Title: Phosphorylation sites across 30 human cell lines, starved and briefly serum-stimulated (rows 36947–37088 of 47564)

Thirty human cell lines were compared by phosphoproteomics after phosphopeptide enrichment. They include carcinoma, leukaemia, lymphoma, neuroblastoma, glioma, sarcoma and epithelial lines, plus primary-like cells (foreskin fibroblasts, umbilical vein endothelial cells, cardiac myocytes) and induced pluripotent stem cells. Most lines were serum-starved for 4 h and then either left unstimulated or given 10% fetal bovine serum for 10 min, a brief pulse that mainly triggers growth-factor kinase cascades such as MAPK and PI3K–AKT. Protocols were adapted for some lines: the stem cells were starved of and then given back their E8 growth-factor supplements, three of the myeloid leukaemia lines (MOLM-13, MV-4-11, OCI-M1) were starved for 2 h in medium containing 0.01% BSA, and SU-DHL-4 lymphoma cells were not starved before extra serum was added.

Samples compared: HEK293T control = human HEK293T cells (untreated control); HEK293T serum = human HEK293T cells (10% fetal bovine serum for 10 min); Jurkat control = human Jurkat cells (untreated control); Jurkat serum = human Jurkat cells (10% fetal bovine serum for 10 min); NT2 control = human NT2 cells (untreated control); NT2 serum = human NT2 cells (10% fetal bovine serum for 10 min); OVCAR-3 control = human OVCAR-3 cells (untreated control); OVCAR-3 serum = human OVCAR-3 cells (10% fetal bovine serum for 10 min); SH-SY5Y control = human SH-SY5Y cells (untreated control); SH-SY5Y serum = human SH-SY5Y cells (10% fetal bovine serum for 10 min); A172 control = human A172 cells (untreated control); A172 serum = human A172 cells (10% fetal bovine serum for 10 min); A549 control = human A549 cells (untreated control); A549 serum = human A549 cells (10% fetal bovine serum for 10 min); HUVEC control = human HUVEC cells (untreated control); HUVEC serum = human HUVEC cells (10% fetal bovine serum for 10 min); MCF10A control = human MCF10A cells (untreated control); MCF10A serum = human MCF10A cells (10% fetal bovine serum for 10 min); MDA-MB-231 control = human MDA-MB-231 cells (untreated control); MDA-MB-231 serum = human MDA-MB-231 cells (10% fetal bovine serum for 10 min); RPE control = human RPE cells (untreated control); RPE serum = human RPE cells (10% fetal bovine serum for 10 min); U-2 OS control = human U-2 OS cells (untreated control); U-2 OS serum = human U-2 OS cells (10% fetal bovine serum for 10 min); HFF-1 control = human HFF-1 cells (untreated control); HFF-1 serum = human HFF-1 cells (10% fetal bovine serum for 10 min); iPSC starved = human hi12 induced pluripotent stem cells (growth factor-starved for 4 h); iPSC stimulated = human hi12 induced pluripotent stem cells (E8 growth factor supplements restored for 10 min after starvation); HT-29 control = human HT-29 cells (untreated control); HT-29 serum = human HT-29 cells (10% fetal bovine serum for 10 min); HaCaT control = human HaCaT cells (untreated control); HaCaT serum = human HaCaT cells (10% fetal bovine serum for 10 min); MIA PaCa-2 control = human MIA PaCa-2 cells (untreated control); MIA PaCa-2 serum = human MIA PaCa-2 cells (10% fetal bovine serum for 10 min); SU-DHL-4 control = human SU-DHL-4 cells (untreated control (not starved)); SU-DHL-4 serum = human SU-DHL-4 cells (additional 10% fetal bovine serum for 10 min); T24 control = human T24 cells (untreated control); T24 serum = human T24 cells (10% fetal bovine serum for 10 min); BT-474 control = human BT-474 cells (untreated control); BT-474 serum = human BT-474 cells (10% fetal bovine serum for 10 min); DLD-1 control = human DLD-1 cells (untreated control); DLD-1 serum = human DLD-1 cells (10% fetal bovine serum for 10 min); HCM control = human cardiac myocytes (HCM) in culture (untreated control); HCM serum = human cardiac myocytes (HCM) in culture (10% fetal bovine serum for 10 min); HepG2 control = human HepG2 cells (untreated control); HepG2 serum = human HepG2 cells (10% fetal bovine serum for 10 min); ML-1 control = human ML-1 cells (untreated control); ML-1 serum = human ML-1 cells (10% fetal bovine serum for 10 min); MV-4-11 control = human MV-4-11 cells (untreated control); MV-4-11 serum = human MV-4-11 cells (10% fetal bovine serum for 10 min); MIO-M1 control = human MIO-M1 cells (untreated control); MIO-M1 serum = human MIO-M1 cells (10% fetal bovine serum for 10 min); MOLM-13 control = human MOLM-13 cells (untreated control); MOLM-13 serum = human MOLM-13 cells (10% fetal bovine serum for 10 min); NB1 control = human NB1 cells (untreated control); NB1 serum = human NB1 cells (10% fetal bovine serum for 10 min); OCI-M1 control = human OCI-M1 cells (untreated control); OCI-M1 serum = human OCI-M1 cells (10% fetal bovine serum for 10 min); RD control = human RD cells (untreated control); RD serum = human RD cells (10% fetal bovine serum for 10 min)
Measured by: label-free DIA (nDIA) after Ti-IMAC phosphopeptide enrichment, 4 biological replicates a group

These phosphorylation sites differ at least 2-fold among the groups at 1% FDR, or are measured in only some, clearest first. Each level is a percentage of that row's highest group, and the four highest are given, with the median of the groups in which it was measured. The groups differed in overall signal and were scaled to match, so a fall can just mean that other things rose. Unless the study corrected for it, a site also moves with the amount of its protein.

Gene name,Residue,Accession,Protein name,Levels
RBM12B,S294,Q8IXT5,RNA-binding protein 12B,"OCI-M1 serum (100), OCI-M1 control (98), MOLM-13 control (48), MOLM-13 serum (46), median of 6 (46)"
PDE3B,S22,Q13370,"cGMP-inhibited 3',5'-cyclic phosphodiesterase 3B","MV-4-11 control (100), MV-4-11 serum (94), MOLM-13 serum (71), MOLM-13 control (33), median of 18 (13)"
BRCA1,S1542,P38398,Breast cancer type 1 susceptibility protein,"U-2 OS serum (100), U-2 OS control (2)"
PWWP3A,S129,Q2TAK8,PWWP domain-containing DNA repair factor 3A,"RD control (100), MV-4-11 serum (98), MV-4-11 control (96), RD serum (92), median of 8 (55)"
CEP131,T96,Q9UPN4,Centrosomal protein of 131 kDa,"A172 control (100), U-2 OS serum (70), OCI-M1 control (66), HaCaT control (65), median of 16 (35)"
CENPA,T21,P49450,Histone H3-like centromeric protein A,"U-2 OS control (100), U-2 OS serum (85), SH-SY5Y control (18), SH-SY5Y serum (5)"
SGIP1,S546,Q9BQI5,SH3-containing GRB2-like protein 3-interacting protein 1,"SH-SY5Y serum (100), SH-SY5Y control (79), NB1 serum (6), NB1 control (6)"
PACS1,S23,Q6VY07,Phosphofurin acidic cluster sorting protein 1,"HFF-1 serum (100), HFF-1 control (1)"
FAAP100,S433,Q0VG06,Fanconi anemia core complex-associated protein 100,"MV-4-11 control (100), MOLM-13 control (99), MOLM-13 serum (62), ML-1 serum (61), median of 16 (22)"
ANKLE2,S804,Q86XL3,Ankyrin repeat and LEM domain-containing protein 2,"HEK293T serum (100), Jurkat serum (99), HEK293T control (70), U-2 OS serum (66), median of 10 (50)"
PLCH1,S1318,Q4KWH8,"1-phosphatidylinositol 4,5-bisphosphate phosphodiesterase eta-1","A549 serum (100), A549 control (81), NT2 control (80), iPSC starved (79), median of 16 (35)"
PDRG1,S3,Q9NUG6,p53 and DNA damage-regulated protein 1,"MIA PaCa-2 serum (100), MIA PaCa-2 control (73), Jurkat control (42), OVCAR-3 control (36), median of 10 (25)"
RRP15,S226,Q9Y3B9,RRP15-like protein,"HEK293T control (100), HaCaT serum (87), OVCAR-3 control (82), HaCaT control (75), median of 12 (34)"
CHAF1A,S862,Q13111,Chromatin assembly factor 1 subunit A,"U-2 OS serum (100), U-2 OS control (2)"
KRT17,S316,Q04695,"Keratin, type I cytoskeletal 17","MCF10A serum (100), MCF10A control (71), HaCaT serum (5), HaCaT control (4)"
RASGRP1,S715,O95267,RAS guanyl-releasing protein 1,"Jurkat control (100), Jurkat serum (84), HCM control (62), SU-DHL-4 serum (26), median of 6 (26)"
PPP1R18,S105,Q6NYC8,Phostensin,"DLD-1 control (100), DLD-1 serum (88), MOLM-13 control (54), MOLM-13 serum (53), median of 8 (36)"
MASTL,T207,Q96GX5,Serine/threonine-protein kinase greatwall,"iPSC starved (100), iPSC stimulated (91), OVCAR-3 serum (66), OVCAR-3 control (56), median of 18 (31)"
SCRIB,S165,Q14160,Protein scribble homolog,"HCM control (100), HCM serum (74), RD control (49), SH-SY5Y control (44), median of 14 (17)"
CARMIL1,S1249,Q5VZK9,F-actin-uncapping protein LRRC16A,"OVCAR-3 serum (100), OVCAR-3 control (2)"
CIRBP,Y135,Q14011,Cold-inducible RNA-binding protein,"HCM control (100), HCM serum (58), HEK293T control (9), HEK293T serum (2)"
GARRE1,T817,O15063,Granule associated Rac and RHOG effector protein 1,"HUVEC serum (100), T24 serum (77), HUVEC control (65), SU-DHL-4 serum (57), median of 44 (28)"
SRRM2,S2314,Q9UQ35,Serine/arginine repetitive matrix protein 2,"RD control (100), RD serum (1)"
MTUS2,Y1351,Q5JR59,Microtubule-associated tumor suppressor candidate 2,"HaCaT serum (100), HaCaT control (82), HT-29 serum (11), HT-29 control (2)"
LRRC42,S407,Q9Y546,Leucine-rich repeat-containing protein 42,"RD serum (100), RD control (69), MDA-MB-231 serum (29), MDA-MB-231 control (3)"
PNMA8A,T214,Q86V59,Paraneoplastic antigen-like protein 8A,"RD serum (100), RD control (72), iPSC stimulated (31), SH-SY5Y serum (25), median of 10 (21)"
ITPR3,S946,Q14573,"Inositol 1,4,5-trisphosphate-gated calcium channel ITPR3","MCF10A control (100), HaCaT control (35), MCF10A serum (29), ML-1 control (12), median of 10 (5)"
CAMSAP1,S1232,Q5T5Y3,Calmodulin-regulated spectrin-associated protein 1,"MDA-MB-231 serum (100), MIA PaCa-2 serum (75), iPSC starved (66), A172 control (56), median of 22 (31)"
NCOR1,S73,O75376,Nuclear receptor corepressor 1,"iPSC stimulated (100), iPSC starved (25), T24 serum (22), T24 control (2)"
NCOR2,S1219,Q9Y618,Nuclear receptor corepressor 2,"U-2 OS serum (100), RPE control (100), U-2 OS control (68), Jurkat control (55), median of 10 (31)"
KCNQ2,S466,O43526,Potassium voltage-gated channel subfamily KQT member 2,"NB1 serum (100), NB1 control (96), SH-SY5Y control (19), SH-SY5Y serum (9)"
ABCC1,S905,P33527,Multidrug resistance-associated protein 1,"A549 control (100), A549 serum (93), ML-1 serum (80), ML-1 control (62), median of 18 (25)"
NCAPD3,S531,P42695,Condensin-2 complex subunit D3,"MOLM-13 serum (100), MOLM-13 control (77), SH-SY5Y serum (37), MV-4-11 control (18), median of 6 (18)"
MYO18B,S2350,Q8IUG5,Unconventional myosin-XVIIIb,"U-2 OS control (100), U-2 OS serum (65), RD control (42), RD serum (38), median of 6 (38)"
ARHGEF5,S908,Q12774,Rho guanine nucleotide exchange factor 5,"OVCAR-3 control (100), OVCAR-3 serum (40), T24 control (18), T24 serum (6)"
SMARCA4,S1421,P51532,SWI/SNF-related matrix-associated actin-dependent regulator of chromatin subfamily A member 4,"SU-DHL-4 serum (100), NT2 control (97), HEK293T control (88), SH-SY5Y serum (85), median of 12 (50)"
CGN,T169,Q9P2M7,Cingulin,"U-2 OS control (100), U-2 OS serum (95), NT2 serum (80), A549 control (42), median of 8 (41)"
RPS6KC1,S642,Q96S38,Ribosomal protein S6 kinase delta-1,"OVCAR-3 control (100), U-2 OS control (31), HEK293T serum (25), A172 control (25), median of 18 (16)"
OSMR,S952,Q99650,Oncostatin-M-specific receptor subunit beta,"HCM serum (100), HCM control (97), HepG2 serum (9), HepG2 control (7)"
TMUB2,S154,Q71RG4,Transmembrane and ubiquitin-like domain-containing protein 2,"HaCaT serum (100), HaCaT control (87), U-2 OS serum (69), U-2 OS control (66), median of 14 (23)"
PLEKHG1,T153,Q9ULL1,Pleckstrin homology domain-containing family G member 1,"HUVEC control (100), HUVEC serum (100), HFF-1 serum (66), HEK293T control (62), median of 26 (29)"
KCTD15,T33,Q96SI1,BTB/POZ domain-containing protein KCTD15,"SH-SY5Y control (100), SH-SY5Y serum (98), A549 serum (56), iPSC stimulated (41), median of 10 (19)"
TNS2,Y857,Q63HR2,Tensin-2,"ML-1 control (100), ML-1 serum (94), MDA-MB-231 serum (93), RPE control (67), median of 6 (67)"
FANCM,Y1325,Q8IYD8,Fanconi anemia group M protein,"iPSC stimulated (100), HEK293T serum (75), T24 control (68), RPE serum (49), median of 14 (14)"
PFN1,S57,P07737,Profilin-1,"iPSC starved (100), OVCAR-3 control (19), OVCAR-3 serum (6), iPSC stimulated (2)"
SIK2,T558,Q9H0K1,Serine/threonine-protein kinase SIK2,"MIO-M1 control (100), A172 control (50), BT-474 control (49), MIO-M1 serum (32), median of 14 (18)"
VASP,S95,P50552,Vasodilator-stimulated phosphoprotein,"OCI-M1 serum (100), OCI-M1 control (3)"
MIA3,S288,Q5JRA6,Transport and Golgi organization protein 1 homolog,"MOLM-13 control (100), OCI-M1 serum (94), HepG2 serum (94), OCI-M1 control (79), median of 14 (15)"
BNC2,S515,Q6ZN30,Zinc finger protein basonuclin-2,"HCM control (100), HCM serum (27), OVCAR-3 serum (10), OVCAR-3 control (6)"
MTHFD1,S323,P11586,"C-1-tetrahydrofolate synthase, cytoplasmic","MOLM-13 control (100), U-2 OS control (51), HaCaT control (46), HT-29 control (44), median of 18 (27)"
RNPS1,S4,Q15287,RNA-binding protein with serine-rich domain 1,"SH-SY5Y control (100), SH-SY5Y serum (97), OCI-M1 control (96), HEK293T serum (93), median of 16 (54)"
KIAA0232,S164,Q92628,Uncharacterized protein KIAA0232,"NT2 control (100), NT2 serum (98), DLD-1 control (89), A549 control (34), median of 6 (34)"
ZSCAN29,S137,Q8IWY8,Zinc finger and SCAN domain-containing protein 29,"HFF-1 control (100), HT-29 control (56), HT-29 serum (42), HFF-1 serum (18), median of 10 (12)"
PRKACA,T49,P17612,cAMP-dependent protein kinase catalytic subunit alpha,"RD control (100), HCM serum (86), RD serum (65), A172 serum (60), median of 10 (38)"
UPF3B,S409,Q9BZI7,Regulator of nonsense transcripts 3B,"NT2 serum (100), HT-29 serum (98), SU-DHL-4 control (94), NT2 control (93), median of 16 (43)"
FHDC1,Y649,Q9C0D6,FH2 domain-containing protein 1,"OVCAR-3 serum (100), iPSC starved (36), OVCAR-3 control (33), iPSC stimulated (12), median of 6 (12)"
SYNCRIP,T580,O60506,Heterogeneous nuclear ribonucleoprotein Q,"BT-474 serum (100), OVCAR-3 serum (50), BT-474 control (35), HCM control (23), median of 8 (17)"
UBR3,S1015,Q6ZT12,E3 ubiquitin-protein ligase UBR3,"HepG2 control (100), HepG2 serum (76), RD control (52), RD serum (40), median of 6 (40)"
IRF3,S386,Q14653,Interferon regulatory factor 3,"MIA PaCa-2 control (100), MIA PaCa-2 serum (65), RD control (42), RD serum (41), median of 6 (41)"
SUGT1,S11,Q9Y2Z0,Protein SGT1 homolog,"MIO-M1 serum (100), iPSC starved (69), iPSC stimulated (63), MCF10A serum (40), median of 6 (40)"
TICRR,Y1030,Q7Z2Z1,Treslin,"SU-DHL-4 control (100), SU-DHL-4 serum (29), A172 serum (11), A172 control (4)"
PARD3,Y388,Q8TEW0,Partitioning defective 3 homolog,"MCF10A control (100), MCF10A serum (89), RPE serum (28), HepG2 control (21), median of 10 (18)"
SUPT5H,S797,O00267,Transcription elongation factor SPT5,"SU-DHL-4 control (100), SU-DHL-4 serum (2)"
LMO7,S1461,Q8WWI1,LIM domain only protein 7,"BT-474 serum (100), BT-474 control (83), NT2 control (30), iPSC starved (29), median of 20 (13)"
POM121C,S419,A8CG34,Nuclear envelope pore membrane protein POM 121C,"HEK293T control (100), HEK293T serum (77), Jurkat serum (43), Jurkat control (6)"
SMARCA5,S755,O60264,SWI/SNF-related matrix-associated actin-dependent regulator of chromatin subfamily A member 5,"Jurkat serum (100), SH-SY5Y serum (52), OVCAR-3 serum (45), iPSC stimulated (42), median of 12 (25)"
GYPC,S122,P04921,Glycophorin-C,"RD serum (100), RD control (94), OCI-M1 control (74), OCI-M1 serum (67), median of 12 (29)"
PSD4,S461,Q8NDX1,PH and SEC7 domain-containing protein 4,"SU-DHL-4 control (100), SU-DHL-4 serum (81), MV-4-11 serum (41), MV-4-11 control (28), median of 6 (28)"
MAMLD1,S190,Q13495,Mastermind-like domain-containing protein 1,"MDA-MB-231 control (100), MDA-MB-231 serum (92), A172 serum (77), A172 control (58), median of 8 (36)"
PEX1,S1270,O43933,Peroxisomal ATPase PEX1,"OCI-M1 control (100), OCI-M1 serum (84), NT2 control (34), NT2 serum (22), median of 6 (22)"
PPP1R42,S222,Q7Z4L9,Protein phosphatase 1 regulatory subunit 42,"HUVEC control (100), HUVEC serum (2)"
HTR7,S285,P34969,5-hydroxytryptamine receptor 7,"MCF10A control (100), MCF10A serum (76), iPSC stimulated (24), iPSC starved (22), median of 6 (22)"
NUP188,S1708,Q5SRE5,Nucleoporin NUP188,"HepG2 serum (100), HepG2 control (93), RD control (35), RD serum (33), median of 20 (18)"
ARPC4,T2,P59998,Actin-related protein 2/3 complex subunit 4,"T24 control (100), ML-1 serum (67), T24 serum (3), ML-1 control (2)"
MAGI1,S1270,Q96QZ7,"Membrane-associated guanylate kinase, WW and PDZ domain-containing protein 1","HCM serum (100), HCM control (70), MIO-M1 serum (51), RPE serum (24), median of 10 (23)"
PHF2,Y904,O75151,Lysine-specific demethylase PHF2,"HaCaT serum (100), Jurkat control (95), MV-4-11 control (84), HaCaT control (83), median of 30 (23)"
TARS1,T374,P26639,"Threonine--tRNA ligase 1, cytoplasmic","MDA-MB-231 serum (100), MDA-MB-231 control (69), MCF10A control (8), MCF10A serum (5)"
SHANK1,S2002,Q9Y566,SH3 and multiple ankyrin repeat domains protein 1,"MDA-MB-231 control (100), MV-4-11 serum (53), MDA-MB-231 serum (8), MV-4-11 control (4)"
STAT2,T202,P52630,Signal transducer and activator of transcription 2,"iPSC stimulated (100), A172 serum (87), A172 control (86), iPSC starved (77), median of 10 (29)"
SYNPO2,T904,Q9UMS6,Synaptopodin-2,"HCM serum (100), RD serum (36), HCM control (5), RD control (2)"
PCNT,S813,O95613,Pericentrin,"HEK293T serum (100), MDA-MB-231 control (77), MOLM-13 serum (71), MOLM-13 control (62), median of 16 (42)"
AGGF1,S344,Q8N302,Angiogenic factor with G patch and FHA domains 1,"A549 control (100), SH-SY5Y control (84), HaCaT serum (81), MIA PaCa-2 serum (81), median of 58 (54)"
SF3B1,T442,O75533,Splicing factor 3B subunit 1,"U-2 OS serum (100), U-2 OS control (52), iPSC starved (50), iPSC stimulated (49), median of 20 (28)"
YTHDC2,S1192,Q9H6S0,3'-5' RNA helicase YTHDC2,"MOLM-13 control (100), Jurkat serum (37), HaCaT serum (27), MV-4-11 control (24), median of 12 (16)"
DVL2,S252,O14641,Segment polarity protein dishevelled homolog DVL-2,"HT-29 control (100), HepG2 serum (78), MIO-M1 control (56), HEK293T serum (53), median of 14 (34)"
AP2A2,S760,O94973,AP-2 complex subunit alpha-2,"OVCAR-3 control (100), NB1 serum (98), RD control (71), OVCAR-3 serum (47), median of 6 (47)"
DNM2,T788,P50570,Dynamin-2,"OVCAR-3 control (100), OVCAR-3 serum (34), MV-4-11 control (8), MV-4-11 serum (5), median of 6 (5)"
NAV2,S1245,Q8IVL1,Neuron navigator 2,"iPSC stimulated (100), iPSC starved (78), RD control (55), OVCAR-3 control (54), median of 10 (27)"
DNAJC6,S708,O75061,Auxilin,"NB1 control (100), NB1 serum (96), NT2 control (14), Jurkat serum (9), median of 8 (9)"
MCPH1,T120,Q8NEM0,Microcephalin,"MOLM-13 control (100), MOLM-13 serum (93), Jurkat control (83), Jurkat serum (83), median of 14 (55)"
RTN1,T34,Q16799,Reticulon-1,"MIA PaCa-2 serum (100), MIA PaCa-2 control (76), SH-SY5Y serum (7), SH-SY5Y control (2)"
ZNF106,T1467,Q9H2Y7,Zinc finger protein 106,"NT2 serum (100), U-2 OS serum (79), OVCAR-3 control (73), OVCAR-3 serum (50), median of 8 (41)"
UBE2C,S3,O00762,Ubiquitin-conjugating enzyme E2 C,"iPSC starved (100), NT2 control (94), RD control (85), RD serum (69), median of 8 (65)"
PTPN7,Y149,P35236,Tyrosine-protein phosphatase non-receptor type 7,"MV-4-11 serum (100), MV-4-11 control (98), SU-DHL-4 serum (82), SU-DHL-4 control (64), median of 6 (64)"
SIPA1L1,Y1133,O43166,Signal-induced proliferation-associated 1-like protein 1,"DLD-1 control (100), DLD-1 serum (65), OVCAR-3 control (29), HT-29 control (21), median of 6 (21)"
MYO9A,S1559,B2RTY4,Unconventional myosin-IXa,"HFF-1 serum (100), HFF-1 control (37), HUVEC control (29), HCM serum (24), median of 14 (15)"
SRBD1,T988,Q8N5C6,S1 RNA-binding domain-containing protein 1,"RD control (100), RD serum (73), HCM serum (72), HepG2 control (67), median of 12 (28)"
NUDC,S259,Q9Y266,Nuclear migration protein nudC,"Jurkat control (100), Jurkat serum (95), U-2 OS control (74), U-2 OS serum (35), median of 8 (14)"
NFATC1,S250,O95644,"Nuclear factor of activated T-cells, cytoplasmic 1","U-2 OS serum (100), U-2 OS control (31), OCI-M1 control (10), OCI-M1 serum (2)"
ATP2A2,T441,P16615,Sarcoplasmic/endoplasmic reticulum calcium ATPase 2,"ML-1 control (100), ML-1 serum (84), MIO-M1 serum (65), MCF10A control (54), median of 22 (19)"
CEP164,S1213,Q9UPV0,Centrosomal protein of 164 kDa,"OCI-M1 serum (100), U-2 OS serum (77), iPSC stimulated (72), Jurkat serum (59), median of 22 (36)"
PHF3,S1763,Q92576,PHD finger protein 3,"MDA-MB-231 serum (100), U-2 OS serum (11), MDA-MB-231 control (10), MIA PaCa-2 serum (7), median of 6 (7)"
SOX13,T374,Q9UN79,Transcription factor SOX-13,"BT-474 serum (100), BT-474 control (74), HaCaT serum (24), iPSC stimulated (24), median of 12 (14)"
PLCG2,S1236,P16885,"1-phosphatidylinositol 4,5-bisphosphate phosphodiesterase gamma-2","SU-DHL-4 serum (100), SU-DHL-4 control (75), MV-4-11 serum (16), MV-4-11 control (7)"
TPPP,S159,O94811,Tubulin polymerization-promoting protein,"NB1 serum (100), NB1 control (93), BT-474 control (43), BT-474 serum (39), median of 6 (39)"
PKP3,T154,Q9Y446,Plakophilin-3,"HaCaT control (100), HT-29 control (60), MCF10A control (46), DLD-1 control (42), median of 10 (36)"
KIAA1328,S238,Q86T90,Protein hinderin,"T24 control (100), A549 control (87), T24 serum (86), iPSC stimulated (83), median of 10 (55)"
TNRC6A,S1230,Q8NDV7,Trinucleotide repeat-containing gene 6A protein,"MOLM-13 control (100), MOLM-13 serum (36), Jurkat control (8), Jurkat serum (2)"
TRIM24,S808,O15164,Transcription intermediary factor 1-alpha,"iPSC starved (100), iPSC stimulated (87), NT2 serum (69), SH-SY5Y serum (33), median of 8 (25)"
DDX17,S572,Q92841,Probable ATP-dependent RNA helicase DDX17,"SU-DHL-4 serum (100), SU-DHL-4 control (97), DLD-1 control (51), DLD-1 serum (5)"
CRACDL,S808,Q6NV74,CRACD-like protein,"OVCAR-3 control (100), BT-474 control (57), OVCAR-3 serum (43), ML-1 serum (23), median of 6 (23)"
PAX8,S269,Q06710,Paired box protein Pax-8,"OVCAR-3 serum (100), OVCAR-3 control (40), ML-1 control (8), ML-1 serum (2)"
BOLA1,T38,Q9Y3E2,BolA-like protein 1,"SH-SY5Y serum (100), SH-SY5Y control (1)"
AHNAK,T150,Q09666,Neuroblast differentiation-associated protein AHNAK,"MCF10A serum (100), MCF10A control (89), OVCAR-3 serum (6), OVCAR-3 control (5)"
ELAVL1,Y109,Q15717,ELAV-like protein 1,"SU-DHL-4 serum (100), SU-DHL-4 control (97), MV-4-11 serum (45), MV-4-11 control (30), median of 6 (30)"
PSD4,S131,Q8NDX1,PH and SEC7 domain-containing protein 4,"Jurkat control (100), MV-4-11 control (98), Jurkat serum (95), MOLM-13 control (73), median of 10 (59)"
PEX16,Y166,Q9Y5Y5,Peroxisomal membrane protein PEX16,"RD control (100), iPSC stimulated (83), SU-DHL-4 control (68), SU-DHL-4 serum (55), median of 18 (19)"
SYNE2,S5087,Q8WXH0,Nesprin-2,"MCF10A serum (100), SH-SY5Y serum (61), MCF10A control (34), BT-474 control (29), median of 6 (29)"
ALDH16A1,S550,Q8IZ83,Aldehyde dehydrogenase family 16 member A1,"MOLM-13 serum (100), MOLM-13 control (88), SU-DHL-4 serum (87), HT-29 control (83), median of 22 (36)"
UPF1,S565,Q92900,Regulator of nonsense transcripts 1,"MOLM-13 control (100), SU-DHL-4 serum (95), SU-DHL-4 control (79), ML-1 serum (76), median of 20 (30)"
TASOR2,S1435,Q5VWN6,Protein TASOR 2,"SU-DHL-4 serum (100), SU-DHL-4 control (92), NT2 serum (18), U-2 OS serum (16), median of 12 (10)"
MN1,Y785,Q10571,Transcriptional activator MN1,"RPE serum (100), RPE control (85), U-2 OS control (61), U-2 OS serum (2)"
ARAP1,S1428,Q96P48,"Arf-GAP with Rho-GAP domain, ANK repeat and PH domain-containing protein 1","Jurkat serum (100), Jurkat control (78), OCI-M1 serum (27), HepG2 serum (26), median of 8 (23)"
FLNB,S2179,O75369,Filamin-B,"HUVEC control (100), HUVEC serum (93), DLD-1 control (7), DLD-1 serum (5), median of 6 (5)"
NANOS1,S125,Q8WY41,Nanos homolog 1,"DLD-1 control (100), DLD-1 serum (55), NT2 serum (48), NT2 control (35), median of 6 (35)"
ITPR3,S937,Q14573,"Inositol 1,4,5-trisphosphate-gated calcium channel ITPR3","MCF10A control (100), ML-1 serum (71), MCF10A serum (70), ML-1 control (58), median of 8 (33)"
FAT2,S4211,Q9NYQ8,Protocadherin Fat 2,"OVCAR-3 serum (100), HaCaT serum (89), OVCAR-3 control (81), HaCaT control (80), median of 6 (80)"
TMTC1,S253,Q8IUR5,Protein O-mannosyl-transferase TMTC1,"HCM serum (100), HCM control (93), OVCAR-3 control (65), OVCAR-3 serum (49), median of 18 (32)"
RAB36,S234,O95755,Ras-related protein Rab-36,"SH-SY5Y serum (100), SH-SY5Y control (84), ML-1 control (56), ML-1 serum (37), median of 6 (37)"
ZNF341,S295,Q9BYN7,Zinc finger protein 341,"iPSC starved (100), Jurkat control (37), HEK293T control (36), Jurkat serum (17), median of 6 (17)"
KMT2E,S966,Q8IZD2,Inactive histone-lysine N-methyltransferase 2E,"T24 serum (100), SU-DHL-4 serum (49), HaCaT serum (38), SU-DHL-4 control (14), median of 8 (8)"
SFN,S63,P31947,14-3-3 protein sigma,"HFF-1 serum (100), SU-DHL-4 control (82), HFF-1 control (69), BT-474 serum (60), median of 16 (24)"
CASP8AP2,T1331,Q9UKL3,CASP8-associated protein 2,"HEK293T control (100), OVCAR-3 control (15), HEK293T serum (5), OVCAR-3 serum (1)"
CDR2,Y422,Q01850,Cerebellar degeneration-related protein 2,"OCI-M1 serum (100), RPE control (13), OCI-M1 control (3), RPE serum (3)"
NAV1,S791,Q8NEY1,Neuron navigator 1,"HCM serum (100), HCM control (96), RD control (73), A172 serum (45), median of 10 (34)"
DIS3L2,S194,Q8IYB7,DIS3-like exonuclease 2,"MDA-MB-231 serum (100), RPE serum (56), MCF10A serum (54), MCF10A control (54), median of 16 (28)"
ARHGAP24,T491,Q8N264,Rho GTPase-activating protein 24,"MIO-M1 control (100), HUVEC control (96), HCM control (95), MIO-M1 serum (65), median of 10 (55)"
CHTF18,S865,Q8WVB6,Chromosome transmission fidelity protein 18 homolog,"SU-DHL-4 control (100), U-2 OS serum (63), U-2 OS control (36), MDA-MB-231 serum (33), median of 16 (25)"
ERCC6L2,S1455,Q5T890,DNA excision repair protein ERCC-6-like 2,"NT2 serum (100), iPSC starved (90), A172 serum (57), HEK293T serum (50), median of 18 (21)"
LHX1,S168,P48742,LIM/homeobox protein Lhx1,"MIA PaCa-2 control (100), OVCAR-3 serum (31), OVCAR-3 control (27), MIA PaCa-2 serum (27), median of 6 (27)"
ZC3HAV1,S656,Q7Z2W4,Zinc finger CCCH-type antiviral protein 1,"SU-DHL-4 control (100), OCI-M1 control (75), HT-29 serum (50), HT-29 control (39), median of 10 (35)"
RAB8B,S180,Q92930,Ras-related protein Rab-8B,"HCM control (100), Jurkat control (93), HCM serum (89), T24 serum (40), median of 14 (32)"